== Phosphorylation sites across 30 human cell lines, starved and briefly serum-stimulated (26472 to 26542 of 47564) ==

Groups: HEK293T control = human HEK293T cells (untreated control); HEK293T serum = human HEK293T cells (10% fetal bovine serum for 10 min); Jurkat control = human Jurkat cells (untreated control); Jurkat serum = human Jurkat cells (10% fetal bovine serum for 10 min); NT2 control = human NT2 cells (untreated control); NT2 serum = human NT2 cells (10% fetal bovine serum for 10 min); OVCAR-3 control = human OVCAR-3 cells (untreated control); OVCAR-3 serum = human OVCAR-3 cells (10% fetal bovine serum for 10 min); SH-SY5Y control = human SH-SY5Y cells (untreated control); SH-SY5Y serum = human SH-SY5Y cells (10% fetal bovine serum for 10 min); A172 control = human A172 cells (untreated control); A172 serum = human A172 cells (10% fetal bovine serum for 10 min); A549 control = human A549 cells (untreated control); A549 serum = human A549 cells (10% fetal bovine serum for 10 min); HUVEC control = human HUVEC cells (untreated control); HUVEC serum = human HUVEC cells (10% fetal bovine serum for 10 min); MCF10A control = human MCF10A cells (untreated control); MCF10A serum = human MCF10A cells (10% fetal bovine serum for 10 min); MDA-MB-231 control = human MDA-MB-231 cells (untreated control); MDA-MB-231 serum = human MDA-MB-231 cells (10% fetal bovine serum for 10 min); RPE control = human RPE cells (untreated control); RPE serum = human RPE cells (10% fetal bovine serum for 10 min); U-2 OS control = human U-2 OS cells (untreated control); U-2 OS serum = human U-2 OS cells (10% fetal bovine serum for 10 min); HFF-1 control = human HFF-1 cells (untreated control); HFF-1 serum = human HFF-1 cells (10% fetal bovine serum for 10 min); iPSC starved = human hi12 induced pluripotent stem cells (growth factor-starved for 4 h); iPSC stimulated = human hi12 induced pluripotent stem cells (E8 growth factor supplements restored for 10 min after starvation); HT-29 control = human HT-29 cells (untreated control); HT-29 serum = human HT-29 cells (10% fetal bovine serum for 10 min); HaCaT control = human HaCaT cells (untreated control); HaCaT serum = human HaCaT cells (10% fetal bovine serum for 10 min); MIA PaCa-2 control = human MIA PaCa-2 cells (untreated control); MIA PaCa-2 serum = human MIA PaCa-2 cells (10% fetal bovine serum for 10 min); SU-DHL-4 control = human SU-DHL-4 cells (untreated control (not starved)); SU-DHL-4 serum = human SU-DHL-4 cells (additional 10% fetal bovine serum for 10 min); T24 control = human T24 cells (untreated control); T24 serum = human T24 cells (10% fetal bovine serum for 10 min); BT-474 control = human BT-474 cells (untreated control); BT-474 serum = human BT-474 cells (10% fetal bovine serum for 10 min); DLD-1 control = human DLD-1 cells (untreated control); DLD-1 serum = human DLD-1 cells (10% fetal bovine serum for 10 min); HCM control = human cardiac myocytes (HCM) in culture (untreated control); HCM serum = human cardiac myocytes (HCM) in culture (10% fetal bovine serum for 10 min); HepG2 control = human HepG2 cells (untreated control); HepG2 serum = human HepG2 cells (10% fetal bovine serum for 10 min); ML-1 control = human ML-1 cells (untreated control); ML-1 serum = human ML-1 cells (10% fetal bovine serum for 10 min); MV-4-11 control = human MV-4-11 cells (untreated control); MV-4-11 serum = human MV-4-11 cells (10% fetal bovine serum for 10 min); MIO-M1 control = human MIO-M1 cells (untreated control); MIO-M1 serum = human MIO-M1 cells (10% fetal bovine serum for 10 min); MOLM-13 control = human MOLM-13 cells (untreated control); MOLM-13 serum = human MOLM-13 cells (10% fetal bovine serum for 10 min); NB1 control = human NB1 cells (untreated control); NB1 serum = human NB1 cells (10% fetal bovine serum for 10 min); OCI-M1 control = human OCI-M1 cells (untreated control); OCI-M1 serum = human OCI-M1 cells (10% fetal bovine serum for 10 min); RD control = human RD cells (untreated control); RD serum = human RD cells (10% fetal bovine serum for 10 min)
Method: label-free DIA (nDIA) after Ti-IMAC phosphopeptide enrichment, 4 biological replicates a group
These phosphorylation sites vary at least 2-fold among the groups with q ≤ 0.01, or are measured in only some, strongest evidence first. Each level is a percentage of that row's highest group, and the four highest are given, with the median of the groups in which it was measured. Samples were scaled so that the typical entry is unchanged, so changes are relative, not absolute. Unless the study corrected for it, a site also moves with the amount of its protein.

{"Symbol": "CDK12", "Site": "S383", "Protein id": "Q9NYV4", "Levels": "BT-474 control (100), BT-474 serum (96), HEK293T control (88), HepG2 control (86), median of 60 (43)"}
{"Symbol": "CDK12", "Site": "S385", "Protein id": "Q9NYV4", "Levels": "BT-474 control (100), BT-474 serum (96), HEK293T control (88), HepG2 control (86), median of 60 (43)"}
{"Symbol": "SMG6", "Site": "T353", "Protein id": "Q86US8", "Levels": "HCM control (100), BT-474 control (48), HCM serum (20), MDA-MB-231 control (9), median of 8 (3)"}
{"Symbol": "KMT2A", "Site": "S1271", "Protein id": "Q03164", "Levels": "NB1 control (100), SU-DHL-4 control (90), U-2 OS control (87), SH-SY5Y serum (79), median of 38 (47)"}
{"Symbol": "LYL1", "Site": "S134", "Protein id": "P12980", "Levels": "MV-4-11 serum (100), MV-4-11 control (99), OCI-M1 control (90), OCI-M1 serum (83), median of 10 (31)"}
{"Symbol": "KIRREL1", "Site": "T652", "Protein id": "Q96J84", "Levels": "MIO-M1 control (100), HCM control (73), HFF-1 control (59), MIO-M1 serum (45), median of 16 (17)"}
{"Symbol": "PALM2AKAP2", "Site": "T400", "Protein id": "Q9Y2D5", "Levels": "HCM control (100), HCM serum (80), HFF-1 control (63), HFF-1 serum (38), median of 10 (17)"}
{"Symbol": "KIAA1217", "Site": "S326", "Protein id": "Q5T5P2", "Levels": "MCF10A control (100), HepG2 control (98), DLD-1 control (64), HepG2 serum (56), median of 26 (17)"}
{"Symbol": "MTCL2", "Site": "S1255", "Protein id": "O94964", "Levels": "MIO-M1 serum (100), MDA-MB-231 serum (96), MIO-M1 control (96), A172 serum (96), median of 46 (47)"}
{"Symbol": "BRAT1", "Site": "S742", "Protein id": "Q6PJG6", "Levels": "SH-SY5Y control (100), SH-SY5Y serum (85), NT2 control (81), MV-4-11 serum (80), median of 60 (39)"}
{"Symbol": "SRRM2", "Site": "S1537", "Protein id": "Q9UQ35", "Levels": "Jurkat control (100), HEK293T control (93), Jurkat serum (88), SH-SY5Y control (75), median of 16 (38)"}
{"Symbol": "CSTF2", "Site": "S524", "Protein id": "P33240", "Levels": "HT-29 serum (100), MCF10A control (89), HT-29 control (88), HEK293T control (82), median of 60 (49)"}
{"Symbol": "OXCT1", "Site": "S170", "Protein id": "P55809", "Levels": "A172 control (100), A172 serum (77), MIO-M1 serum (75), OCI-M1 control (67), median of 24 (35)"}
{"Symbol": "NUP98", "Site": "T670", "Protein id": "P52948", "Levels": "U-2 OS serum (100), T24 serum (92), RPE serum (89), HFF-1 serum (84), median of 60 (50)"}
{"Symbol": "MTMR6", "Site": "S589", "Protein id": "Q9Y217", "Levels": "MIA PaCa-2 serum (100), MIA PaCa-2 control (98), SU-DHL-4 serum (64), Jurkat serum (61), median of 20 (20)"}
{"Symbol": "TRPT1", "Site": "S240", "Protein id": "Q86TN4", "Levels": "HUVEC control (100), RPE control (95), HT-29 serum (94), HT-29 control (92), median of 60 (55)"}
{"Symbol": "RRS1", "Site": "S137", "Protein id": "Q15050", "Levels": "A549 control (100), A549 serum (92), MOLM-13 serum (91), MOLM-13 control (61), median of 32 (29)"}
{"Symbol": "CCDC6", "Site": "S244", "Protein id": "Q16204", "Levels": "HT-29 serum (100), HaCaT serum (99), HT-29 control (93), HCM serum (89), median of 60 (42)"}
{"Symbol": "PRRC2C", "Site": "S2105", "Protein id": "Q9Y520", "Levels": "MDA-MB-231 control (100), MDA-MB-231 serum (93), iPSC stimulated (91), iPSC starved (88), median of 60 (52)"}
{"Symbol": "TENM4", "Site": "T89", "Protein id": "Q6N022", "Levels": "NB1 control (100), NB1 serum (95), SH-SY5Y serum (18), SH-SY5Y control (9), median of 10 (2)"}
{"Symbol": "ANKS1A", "Site": "S29", "Protein id": "Q92625", "Levels": "iPSC stimulated (100), iPSC starved (83), DLD-1 serum (65), BT-474 serum (52), median of 20 (30)"}
{"Symbol": "APEX2", "Site": "S349", "Protein id": "Q9UBZ4", "Levels": "HEK293T serum (100), HEK293T control (97), HaCaT control (58), U-2 OS control (56), median of 32 (35)"}
{"Symbol": "GATAD2B", "Site": "S486", "Protein id": "Q8WXI9", "Levels": "NB1 serum (100), NB1 control (85), BT-474 serum (69), OCI-M1 serum (69), median of 60 (36)"}
{"Symbol": "KIAA1549", "Site": "S1878", "Protein id": "Q9HCM3", "Levels": "SH-SY5Y serum (100), SH-SY5Y control (64), NB1 serum (31), NB1 control (24), median of 12 (6)"}
{"Symbol": "YRDC", "Site": "S37", "Protein id": "Q86U90", "Levels": "Jurkat control (100), HepG2 serum (94), Jurkat serum (87), NT2 control (84), median of 60 (46)"}
{"Symbol": "CBLB", "Site": "S614", "Protein id": "Q13191", "Levels": "HCM control (100), MIO-M1 control (81), OVCAR-3 control (70), OVCAR-3 serum (41), median of 18 (13)"}
{"Symbol": "DGKZ", "Site": "S768", "Protein id": "Q13574", "Levels": "MV-4-11 serum (100), MV-4-11 control (92), MOLM-13 serum (15), MOLM-13 control (12), median of 6 (12)"}
{"Symbol": "SALL2", "Site": "T269", "Protein id": "Q9Y467", "Levels": "iPSC starved (100), iPSC stimulated (97), NT2 control (62), NT2 serum (37), median of 6 (37)"}
{"Symbol": "ARAP2", "Site": "S1632", "Protein id": "Q8WZ64", "Levels": "U-2 OS control (100), U-2 OS serum (88), MCF10A serum (84), ML-1 serum (81), median of 16 (38)"}
{"Symbol": "CGN", "Site": "S283", "Protein id": "Q9P2M7", "Levels": "OVCAR-3 control (100), OVCAR-3 serum (88), iPSC stimulated (55), iPSC starved (50), median of 6 (50)"}
{"Symbol": "DAB2IP", "Site": "S747", "Protein id": "Q5VWQ8", "Levels": "HFF-1 control (100), HepG2 serum (86), HepG2 control (81), MCF10A control (77), median of 48 (38)"}
{"Symbol": "RABGAP1", "Site": "S389", "Protein id": "Q9Y3P9", "Levels": "SU-DHL-4 control (100), SU-DHL-4 serum (50), MOLM-13 control (30), HepG2 control (22), median of 16 (18)"}
{"Symbol": "EIF4G3", "Site": "T437", "Protein id": "O43432", "Levels": "HT-29 serum (100), MCF10A serum (68), HT-29 control (67), RPE control (50), median of 12 (30)"}
{"Symbol": "STIM2", "Site": "S713", "Protein id": "Q9P246", "Levels": "NB1 serum (100), NB1 control (92), SU-DHL-4 control (62), ML-1 serum (24), median of 20 (5)"}
{"Symbol": "HSPD1", "Site": "S70", "Protein id": "P10809", "Levels": "HepG2 control (100), HepG2 serum (97), MIA PaCa-2 serum (55), A549 control (53), median of 60 (34)"}
{"Symbol": "RBM33", "Site": "S991", "Protein id": "Q96EV2", "Levels": "OCI-M1 control (100), OCI-M1 serum (76), iPSC starved (24), iPSC stimulated (21), median of 12 (14)"}
{"Symbol": "CDH10", "Site": "T701", "Protein id": "Q9Y6N8", "Levels": "MIA PaCa-2 control (100), T24 control (81), RPE control (64), NB1 control (48), median of 10 (41)"}
{"Symbol": "AFF4", "Site": "S487", "Protein id": "Q9UHB7", "Levels": "MCF10A control (100), HT-29 control (93), HT-29 serum (83), ML-1 control (73), median of 60 (49)"}
{"Symbol": "GJB3", "Site": "T268", "Protein id": "O75712", "Levels": "MCF10A control (100), MCF10A serum (81), HaCaT control (15), HaCaT serum (6), median of 6 (6)"}
{"Symbol": "SRRM2", "Site": "T1208", "Protein id": "Q9UQ35", "Levels": "SU-DHL-4 control (100), MIA PaCa-2 serum (90), SU-DHL-4 serum (85), MIA PaCa-2 control (84), median of 60 (35)"}
{"Symbol": "LARP1", "Site": "T1071", "Protein id": "Q6PKG0", "Levels": "HCM serum (100), HCM control (88), OCI-M1 serum (87), ML-1 control (86), median of 60 (46)"}
{"Symbol": "CHD9", "Site": "S654", "Protein id": "Q3L8U1", "Levels": "T24 serum (100), MIA PaCa-2 control (92), MIA PaCa-2 serum (84), SU-DHL-4 serum (77), median of 28 (10)"}
{"Symbol": "NFATC1", "Site": "Y277", "Protein id": "O95644", "Levels": "MV-4-11 control (100), MV-4-11 serum (91), SU-DHL-4 serum (64), OCI-M1 serum (59), median of 22 (11)"}
{"Symbol": "GLCCI1", "Site": "S107", "Protein id": "Q86VQ1", "Levels": "HFF-1 control (100), NT2 serum (87), NT2 control (<1), HFF-1 serum (<1)"}
{"Symbol": "NYAP2", "Site": "S206", "Protein id": "Q9P242", "Levels": "OVCAR-3 serum (100), OVCAR-3 control (93), DLD-1 serum (43), DLD-1 control (40), median of 8 (19)"}
{"Symbol": "BAZ2A", "Site": "S1370", "Protein id": "Q9UIF9", "Levels": "DLD-1 control (100), DLD-1 serum (87), HepG2 serum (80), HepG2 control (70), median of 60 (37)"}
{"Symbol": "ARPC4", "Site": "S69", "Protein id": "P59998", "Levels": "U-2 OS control (100), U-2 OS serum (70), A549 control (45), HFF-1 control (15), median of 14 (7)"}
{"Symbol": "ADRA2A", "Site": "S339", "Protein id": "P08913", "Levels": "OVCAR-3 control (100), OVCAR-3 serum (69), NT2 control (54), NB1 serum (49), median of 10 (41)"}
{"Symbol": "MASTL", "Site": "S875", "Protein id": "Q96GX5", "Levels": "iPSC starved (100), iPSC stimulated (97), NB1 control (94), NT2 control (77), median of 28 (53)"}
{"Symbol": "WEE1", "Site": "S307", "Protein id": "P30291", "Levels": "SU-DHL-4 control (100), SU-DHL-4 serum (70), OCI-M1 control (18), OCI-M1 serum (15), median of 10 (3)"}
{"Symbol": "SH3GL1", "Site": "S302", "Protein id": "Q99961", "Levels": "HUVEC control (100), HCM serum (88), HCM control (65), HUVEC serum (55), median of 16 (18)"}
{"Symbol": "CUX1", "Site": "T905", "Protein id": "P39880", "Levels": "SH-SY5Y control (100), SH-SY5Y serum (98), SU-DHL-4 serum (55), SU-DHL-4 control (52), median of 12 (17)"}
{"Symbol": "ARHGAP22", "Site": "S587", "Protein id": "Q7Z5H3", "Levels": "RPE serum (100), HUVEC serum (89), HUVEC control (36), MDA-MB-231 serum (25), median of 14 (9)"}
{"Symbol": "F11R", "Site": "Y280", "Protein id": "Q9Y624", "Levels": "iPSC starved (100), iPSC stimulated (95), NT2 control (81), DLD-1 control (78), median of 12 (27)"}
{"Symbol": "ZC3H14", "Site": "S735", "Protein id": "Q6PJT7", "Levels": "HCM serum (100), Jurkat control (50), Jurkat serum (49), HCM control (38), median of 22 (18)"}
{"Symbol": "SPEN", "Site": "S1006", "Protein id": "Q96T58", "Levels": "SU-DHL-4 serum (100), SU-DHL-4 control (99), HaCaT control (94), HaCaT serum (75), median of 12 (33)"}
{"Symbol": "OGFR", "Site": "S378", "Protein id": "Q9NZT2", "Levels": "MDA-MB-231 control (100), T24 serum (98), MDA-MB-231 serum (98), A172 serum (77), median of 60 (39)"}
{"Symbol": "RANBP10", "Site": "S69", "Protein id": "Q6VN20", "Levels": "HaCaT control (100), HaCaT serum (85), RD control (58), RD serum (35), median of 20 (21)"}
{"Symbol": "TMEM94", "Site": "S518", "Protein id": "Q12767", "Levels": "RPE control (100), RPE serum (39), HT-29 control (35), OVCAR-3 control (26), median of 24 (13)"}
{"Symbol": "VPS13D", "Site": "S1042", "Protein id": "Q5THJ4", "Levels": "MCF10A control (100), MCF10A serum (80), MIA PaCa-2 serum (62), ML-1 serum (61), median of 60 (38)"}
{"Symbol": "KDM6B", "Site": "S799", "Protein id": "O15054", "Levels": "NB1 serum (100), OCI-M1 serum (59), OCI-M1 control (50), NB1 control (40), median of 20 (13)"}
{"Symbol": "PTPN14", "Site": "S835", "Protein id": "Q15678", "Levels": "MCF10A serum (100), RPE serum (48), T24 serum (17), MCF10A control (14), median of 14 (8)"}
{"Symbol": "TNRC6C", "Site": "T1451", "Protein id": "Q9HCJ0", "Levels": "NB1 serum (100), NB1 control (46), HCM serum (18), HFF-1 serum (15), median of 10 (5)"}
{"Symbol": "PPFIBP1", "Site": "S460", "Protein id": "Q86W92", "Levels": "HCM serum (100), HCM control (90), MIO-M1 serum (72), OVCAR-3 serum (59), median of 16 (29)"}
{"Symbol": "SMPD4", "Site": "S281", "Protein id": "Q9NXE4", "Levels": "ML-1 serum (100), HepG2 serum (62), HCM serum (49), MCF10A serum (36), median of 20 (6)"}
{"Symbol": "SYNPO2", "Site": "S930", "Protein id": "Q9UMS6", "Levels": "HFF-1 serum (100), HCM serum (95), SH-SY5Y serum (33), HCM control (31), median of 10 (22)"}
{"Symbol": "NOP56", "Site": "T468", "Protein id": "O00567", "Levels": "SU-DHL-4 serum (100), U-2 OS serum (48), MOLM-13 serum (31), OCI-M1 serum (29), median of 20 (14)"}
{"Symbol": "RIPK2", "Site": "S176", "Protein id": "O43353", "Levels": "HCM serum (100), HCM control (89), A549 serum (53), A549 control (40), median of 10 (18)"}
{"Symbol": "G6PD", "Site": "S84", "Protein id": "P11413", "Levels": "MOLM-13 control (100), MOLM-13 serum (63), ML-1 control (5), ML-1 serum (2), median of 6 (2)"}
{"Symbol": "SPRR2A", "Site": "S60", "Protein id": "P35326", "Levels": "MCF10A control (100), MCF10A serum (39), HaCaT control (<1), HaCaT serum (<1)"}
{"Symbol": "MAVS", "Site": "T398", "Protein id": "Q7Z434", "Levels": "BT-474 serum (100), Jurkat serum (70), ML-1 serum (27), BT-474 control (19), median of 14 (8)"}